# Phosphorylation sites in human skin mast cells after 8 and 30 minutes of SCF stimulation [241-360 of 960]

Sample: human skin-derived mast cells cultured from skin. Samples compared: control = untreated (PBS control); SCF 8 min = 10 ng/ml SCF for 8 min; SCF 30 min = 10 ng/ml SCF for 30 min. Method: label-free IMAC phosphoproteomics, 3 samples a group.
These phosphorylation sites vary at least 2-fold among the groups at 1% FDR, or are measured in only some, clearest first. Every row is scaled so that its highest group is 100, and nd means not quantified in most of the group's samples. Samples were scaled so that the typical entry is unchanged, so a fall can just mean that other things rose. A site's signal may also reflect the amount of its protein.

APBB1IP S526 – Amyloid beta A4 precursor protein-binding family B member 1-interacting protein [Q7Z5R6]; control = 15, SCF 8 min = 100, SCF 30 min = 91
PCIF1 S144 – mRNA (2'-O-methyladenosine-N(6)-)-methyltransferase [Q9H4Z3]; control = 18, SCF 8 min = 81, SCF 30 min = 100
MAP1A T504 – Microtubule-associated protein 1A [P78559]; control = 19, SCF 8 min = 100, SCF 30 min = 96
PRKCB/PRKCA T500 – Protein kinase C beta type [P05771]; control = 71, SCF 8 min = 100, SCF 30 min = 18
ZZEF1 S1518 – Zinc finger ZZ-type and EF-hand domain-containing protein 1 [O43149]; control = 15, SCF 8 min = 100, SCF 30 min = 91
SETX S1366 – Probable helicase senataxin [Q7Z333]; control = 16, SCF 8 min = 100, SCF 30 min = 96
MAVS S222 – Mitochondrial antiviral-signaling protein [Q7Z434]; control = 19, SCF 8 min = 47, SCF 30 min = 100
REPS1 S143 – RalBP1-associated Eps domain-containing protein 1 [Q96D71]; control = 13, SCF 8 min = 70, SCF 30 min = 100
AHNAK S3426 – Neuroblast differentiation-associated protein AHNAK [Q09666]; control = 16, SCF 8 min = 92, SCF 30 min = 100
RFX5 S347 – DNA-binding protein RFX5 [P48382]; control = 22, SCF 8 min = 100, SCF 30 min = 84
SCRIB S1500 – Protein scribble homolog [A0A0G2JMS7]; control = 16, SCF 8 min = 80, SCF 30 min = 100
GCSAML S94 – Germinal center-associated signaling and motility-like protein [Q5JQS6]; control = 100, SCF 8 min = 25, SCF 30 min = 15
HDAC1 S406 – Histone deacetylase 1 [Q13547]; control = 14, SCF 8 min = 84, SCF 30 min = 100
TBC1D5 S539 – TBC1 domain family member 5 [Q92609]; control = 13, SCF 8 min = 53, SCF 30 min = 100
SH3BP1 T626 – SH3 domain-binding protein 1 [Q9Y3L3]; control = 100, SCF 8 min = 27, SCF 30 min = 18
PRPF38B S529 – Pre-mRNA-splicing factor 38B [Q5VTL8]; control = 100, SCF 8 min = 24, SCF 30 min = 20
LIMD1 S384 – LIM domain-containing protein 1 [Q9UGP4]; control = 20, SCF 8 min = 90, SCF 30 min = 100
NHSL3 S341 – NHS-like protein 3 [Q9P206]; control = 100, SCF 8 min = nd, SCF 30 min = 14
RNF113A S6 – E3 ubiquitin-protein ligase RNF113A [O15541]; control = 20, SCF 8 min = 97, SCF 30 min = 100
TNIK S560 – TRAF2 and NCK-interacting protein kinase [Q9UKE5]; control = 22, SCF 8 min = 95, SCF 30 min = 100
DBNL S269 – Drebrin-like protein [Q9UJU6]; control = 23, SCF 8 min = 82, SCF 30 min = 100
ZFYVE16 S946 – Zinc finger FYVE domain-containing protein 16 [Q7Z3T8]; control = 18, SCF 8 min = 100, SCF 30 min = 87
NR3C1 S134 – Glucocorticoid receptor [P04150]; control = 17, SCF 8 min = 100, SCF 30 min = 95
EP400P1/EP400 S304 – Putative EP400-like protein [Q6ZTU2]; control = 15, SCF 8 min = 62, SCF 30 min = 100
ZC3HAV1 S378 – Zinc finger CCCH-type antiviral protein 1 [Q7Z2W4]; control = 21, SCF 8 min = 63, SCF 30 min = 100
NBEAL2 S1301 – Neurobeachin-like protein 2 [Q6ZNJ1]; control = 100, SCF 8 min = 55, SCF 30 min = 15
NELFE S115 – Negative elongation factor E [P18615]; control = 19, SCF 8 min = 100, SCF 30 min = 95
ZFR S1054 – Zinc finger RNA-binding protein [Q96KR1]; control = 13, SCF 8 min = 85, SCF 30 min = 100
CHAMP1 S432 – Chromosome alignment-maintaining phosphoprotein 1 [Q96JM3]; control = 21, SCF 8 min = 92, SCF 30 min = 100
MAP3K3 S166 – Mitogen-activated protein kinase kinase kinase 3 [Q99759]; control = 20, SCF 8 min = 100, SCF 30 min = 85
ARFGEF2 S277 – Brefeldin A-inhibited guanine nucleotide-exchange protein 2 [Q9Y6D5]; control = 21, SCF 8 min = 96, SCF 30 min = 100
MAP1A S2252 – Microtubule-associated protein 1A [P78559]; control = 100, SCF 8 min = 88, SCF 30 min = 18
SHANK2 S455 – SH3 and multiple ankyrin repeat domains protein 2 [Q9UPX8]; control = 14, SCF 8 min = nd, SCF 30 min = 100
URI1 T492 – Unconventional prefoldin RPB5 interactor 1 [O94763]; control = 18, SCF 8 min = 58, SCF 30 min = 100
SRRM2 S2664 – Serine/arginine repetitive matrix protein 2 [Q9UQ35]; control = 100, SCF 8 min = 20, SCF 30 min = 17
LAX1 S115 – Lymphocyte transmembrane adapter 1 [Q8IWV1]; control = 15, SCF 8 min = 84, SCF 30 min = 100
EPS15L1 S229 – Epidermal growth factor receptor substrate 15-like 1 [Q9UBC2]; control = 21, SCF 8 min = 52, SCF 30 min = 100
KIT S967 – Mast/stem cell growth factor receptor Kit [P10721]; control = 100, SCF 8 min = 22, SCF 30 min = 27
STK10 S438 – Serine/threonine-protein kinase 10 [O94804]; control = 100, SCF 8 min = 38, SCF 30 min = 23
OTUD4 S1006 – OTU domain-containing protein 4 [Q01804]; control = 21, SCF 8 min = 50, SCF 30 min = 100
BIN2 S397 – Bridging integrator 2 [A0A0A0MT10]; control = 20, SCF 8 min = 85, SCF 30 min = 100
SPN T341 – Leukosialin [P16150]; control = 24, SCF 8 min = 100, SCF 30 min = 69
PLCB3 S537 – 1-phosphatidylinositol 4,5-bisphosphate phosphodiesterase beta-3 [Q01970]; control = 18, SCF 8 min = 100, SCF 30 min = 69
EPB41L1 S546 – Band 4.1-like protein 1 [Q9H4G0]; control = 100, SCF 8 min = 44, SCF 30 min = 21
DOCK5 S1834 – Dedicator of cytokinesis protein 5 [Q9H7D0]; control = 22, SCF 8 min = 91, SCF 30 min = 100
NBEAL2 S1647 – Neurobeachin-like protein 2 [Q6ZNJ1]; control = 19, SCF 8 min = 57, SCF 30 min = 100
TNFRSF14 S240 – Tumor necrosis factor receptor superfamily member 14 [Q92956]; control = 20, SCF 8 min = 100, SCF 30 min = 75
KMT2D S2274 – Histone-lysine N-methyltransferase 2D [O14686]; control = 21, SCF 8 min = 82, SCF 30 min = 100
MLPH S337 – Melanophilin [Q9BV36]; control = 26, SCF 8 min = 92, SCF 30 min = 100
MADD S818 – MAP kinase-activating death domain protein [Q8WXG6]; control = 16, SCF 8 min = 100, SCF 30 min = 81
EPS15 T777 – Epidermal growth factor receptor substrate 15 [P42566]; control = 23, SCF 8 min = 75, SCF 30 min = 100
MYO5A S1652 – Unconventional myosin-Va [Q9Y4I1]; control = 18, SCF 8 min = 100, SCF 30 min = 89
MICALL2 S143 – MICAL-like protein 2 [Q8IY33]; control = 100, SCF 8 min = 19, SCF 30 min = 30
EVL S260 – Ena/VASP-like protein [Q9UI08]; control = 13, SCF 8 min = 59, SCF 30 min = 100
BABAM1 S29 – BRISC and BRCA1-A complex member 1 [Q9NWV8]; control = 19, SCF 8 min = 59, SCF 30 min = 100
METTL14 S399 – N(6)-adenosine-methyltransferase non-catalytic subunit METTL14 [Q9HCE5]; control = 100, SCF 8 min = 9, SCF 30 min = nd
MPRIP S365 – Myosin phosphatase Rho-interacting protein [Q6WCQ1]; control = 20, SCF 8 min = 68, SCF 30 min = 100
NUP188 S1717 – Nucleoporin NUP188 [Q5SRE5]; control = 14, SCF 8 min = 72, SCF 30 min = 100
NHSL3 S971 – NHS-like protein 3 [Q9P206]; control = 17, SCF 8 min = 100, SCF 30 min = 88
PLEKHA2 S194 – Pleckstrin homology domain-containing family A member 2 [Q9HB19]; control = 24, SCF 8 min = 88, SCF 30 min = 100
KIT Y609 – Mast/stem cell growth factor receptor Kit [P10721]; control = 11, SCF 8 min = 47, SCF 30 min = 100
AHNAK2 S260 – Protein AHNAK2 [Q8IVF2]; control = 21, SCF 8 min = 50, SCF 30 min = 100
RPS2 S281 – Small ribosomal subunit protein uS5 [P15880]; control = 100, SCF 8 min = 21, SCF 30 min = 16
KHDRBS1 S20 – KH domain-containing, RNA-binding, signal transduction-associated protein 1 [Q07666]; control = 15, SCF 8 min = 100, SCF 30 min = 88
AHNAK S5851 – Neuroblast differentiation-associated protein AHNAK [Q09666]; control = 100, SCF 8 min = 24, SCF 30 min = 14
HPS4 S272 – BLOC-3 complex member HPS4 [Q9NQG7]; control = 9, SCF 8 min = nd, SCF 30 min = 100
RPRD2 S614 – Regulation of nuclear pre-mRNA domain-containing protein 2 [Q5VT52]; control = 26, SCF 8 min = 100, SCF 30 min = 90
HNRNPK S116 – Heterogeneous nuclear ribonucleoprotein K [P61978]; control = 21, SCF 8 min = 84, SCF 30 min = 100
PALM2AKAP2 S979 – PALM2-AKAP2 fusion protein [Q9Y2D5]; control = 14, SCF 8 min = 99, SCF 30 min = 100
EPB41L1 S466 – Band 4.1-like protein 1 [Q9H4G0]; control = 100, SCF 8 min = 31, SCF 30 min = 14
MAP4K4/MINK1/TNIK T181 – Mitogen-activated protein kinase kinase kinase kinase 4 [O95819]; control = 100, SCF 8 min = 12, SCF 30 min = 23
KANK2 S540 – KN motif and ankyrin repeat domain-containing protein 2 [Q63ZY3]; control = 18, SCF 8 min = 100, SCF 30 min = 96
NUP50 S221 – Nuclear pore complex protein Nup50 [Q9UKX7]; control = nd, SCF 8 min = 100, SCF 30 min = 22
ZCCHC11 S156 – Terminal uridylyltransferase 4 [E9PKY2]; control = 19, SCF 8 min = 66, SCF 30 min = 100
MAP1A S2018 – Microtubule-associated protein 1A [P78559]; control = 16, SCF 8 min = 100, SCF 30 min = nd
WNK1 S1978 – Serine/threonine-protein kinase WNK1 [Q9H4A3]; control = 16, SCF 8 min = 51, SCF 30 min = 100
SH3BP2 S416 – SH3 domain-binding protein 2 [P78314]; control = 21, SCF 8 min = 74, SCF 30 min = 100
PATL1 T194 – Protein PAT1 homolog 1 [Q86TB9]; control = 27, SCF 8 min = 86, SCF 30 min = 100
CHD9 S2075 – Chromodomain-helicase-DNA-binding protein 9 [Q3L8U1]; control = 100, SCF 8 min = 33, SCF 30 min = 19
SASH3 S349 – SAM and SH3 domain-containing protein 3 [O75995]; control = 17, SCF 8 min = 60, SCF 30 min = 100
BCL7C S156 – B-cell CLL/lymphoma 7 protein family member C [Q8WUZ0]; control = 19, SCF 8 min = 57, SCF 30 min = 100
DPM1 S9 – Dolichol-phosphate mannosyltransferase subunit 1 [O60762]; control = 100, SCF 8 min = 22, SCF 30 min = nd
ELF1 S432 – ETS-related transcription factor Elf-1 [P32519]; control = 17, SCF 8 min = 50, SCF 30 min = 100
NFIA S319 – Nuclear factor 1 A-type [Q12857]; control = 17, SCF 8 min = 100, SCF 30 min = 65
PHF3 S1133 – PHD finger protein 3 [Q92576]; control = 23, SCF 8 min = 60, SCF 30 min = 100
LAT2 S125 – Linker for activation of T-cells family member 2 [Q9GZY6]; control = 13, SCF 8 min = 91, SCF 30 min = 100
CHD2 S1364 and/or S1365 – Chromodomain-helicase-DNA-binding protein 2 [O14647]; control = 17, SCF 8 min = 66, SCF 30 min = 100
PALM2AKAP2 S624 – PALM2-AKAP2 fusion protein [Q9Y2D5]; control = 26, SCF 8 min = 52, SCF 30 min = 100
RHEX Y141 – Regulator of hemoglobinization and erythroid cell expansion protein [Q6ZWK4]; control = 25, SCF 8 min = 100, SCF 30 min = 45
WAC T293 – WW domain-containing adapter protein with coiled-coil [Q9BTA9]; control = 20, SCF 8 min = 58, SCF 30 min = 100
PNN S66 – Pinin [Q9H307]; control = 23, SCF 8 min = 100, SCF 30 min = 89
PAK1 S204 – Serine/threonine-protein kinase PAK 1 [Q13153]; control = 25, SCF 8 min = 70, SCF 30 min = 100
HCFC1 S598 – Host cell factor 1 [P51610]; control = 25, SCF 8 min = 85, SCF 30 min = 100
ALG3 S13 – Dol-P-Man:Man(5)GlcNAc(2)-PP-Dol alpha-1,3-mannosyltransferase [Q92685]; control = 26, SCF 8 min = 100, SCF 30 min = 95
SYTL3 T157 – Synaptotagmin-like protein 3 [Q4VX76]; control = 24, SCF 8 min = 100, SCF 30 min = 98
PAXX S148 – Protein PAXX [Q9BUH6]; control = 23, SCF 8 min = 61, SCF 30 min = 100
ALKBH5 S384 – RNA demethylase ALKBH5 [Q6P6C2]; control = 100, SCF 8 min = 59, SCF 30 min = 20
GPN1 S314 – GPN-loop GTPase 1 [Q9HCN4]; control = 19, SCF 8 min = 57, SCF 30 min = 100
RSRP1 Y284 – Arginine/serine-rich protein 1 [Q9BUV0]; control = 18, SCF 8 min = 78, SCF 30 min = 100
MINK1 T565 – Misshapen-like kinase 1 [Q8N4C8]; control = 100, SCF 8 min = 44, SCF 30 min = 16
ZNF318 S527 – Zinc finger protein 318 [Q5VUA4]; control = 21, SCF 8 min = 100, SCF 30 min = 73
IRF2BPL S69 – Probable E3 ubiquitin-protein ligase IRF2BPL [Q9H1B7]; control = 26, SCF 8 min = 100, SCF 30 min = 100
SASH3 S42 – SAM and SH3 domain-containing protein 3 [O75995]; control = 27, SCF 8 min = 100, SCF 30 min = 90
ZMYND8 S547 – Protein kinase C-binding protein 1 [Q9ULU4]; control = 22, SCF 8 min = 61, SCF 30 min = 100
NIBAN1 S646 – Protein Niban 1 [Q9BZQ8]; control = 19, SCF 8 min = 60, SCF 30 min = 100
GATA2 S73 – Endothelial transcription factor GATA-2 [P23769]; control = 97, SCF 8 min = 100, SCF 30 min = 14
PALLD S766 – Palladin [Q8WX93]; control = 17, SCF 8 min = 100, SCF 30 min = 95
PIK3C2B S13 – Phosphatidylinositol 4-phosphate 3-kinase C2 domain-containing subunit beta [O00750]; control = 100, SCF 8 min = 36, SCF 30 min = 22
PRR12 S386 – Proline-rich protein 12 [Q9ULL5]; control = 21, SCF 8 min = 100, SCF 30 min = 70
TANK S129 – TRAF family member-associated NF-kappa-B activator [Q92844]; control = 100, SCF 8 min = 26, SCF 30 min = 26
RAPGEF2 S1316 – Rap guanine nucleotide exchange factor 2 [Q9Y4G8]; control = 18, SCF 8 min = 77, SCF 30 min = 100
EIF4G3 S495 – Eukaryotic translation initiation factor 4 gamma 3 [O43432]; control = 100, SCF 8 min = 31, SCF 30 min = 24
LRRFIP1 S618 – Leucine-rich repeat flightless-interacting protein 1 [Q32MZ4]; control = 24, SCF 8 min = 78, SCF 30 min = 100
DDX42 S635 – ATP-dependent RNA helicase DDX42 [A0A0A0MSJ0]; control = 17, SCF 8 min = 100, SCF 30 min = 82
MTDH T143 – Protein LYRIC [Q86UE4]; control = 18, SCF 8 min = 48, SCF 30 min = 100
GTF2I S210 – General transcription factor II-I [P78347]; control = 28, SCF 8 min = 100, SCF 30 min = 90
AHNAK S570 – Neuroblast differentiation-associated protein AHNAK [Q09666]; control = 20, SCF 8 min = 81, SCF 30 min = 100
DOCK2 S1685 – Dedicator of cytokinesis protein 2 [Q92608]; control = 26, SCF 8 min = 72, SCF 30 min = 100
INPPL1 S1003 – Inositol polyphosphate phosphatase like 1 [O15357]; control = 17, SCF 8 min = 66, SCF 30 min = 100
VIM S39 – Vimentin [P08670]; control = 27, SCF 8 min = 71, SCF 30 min = 100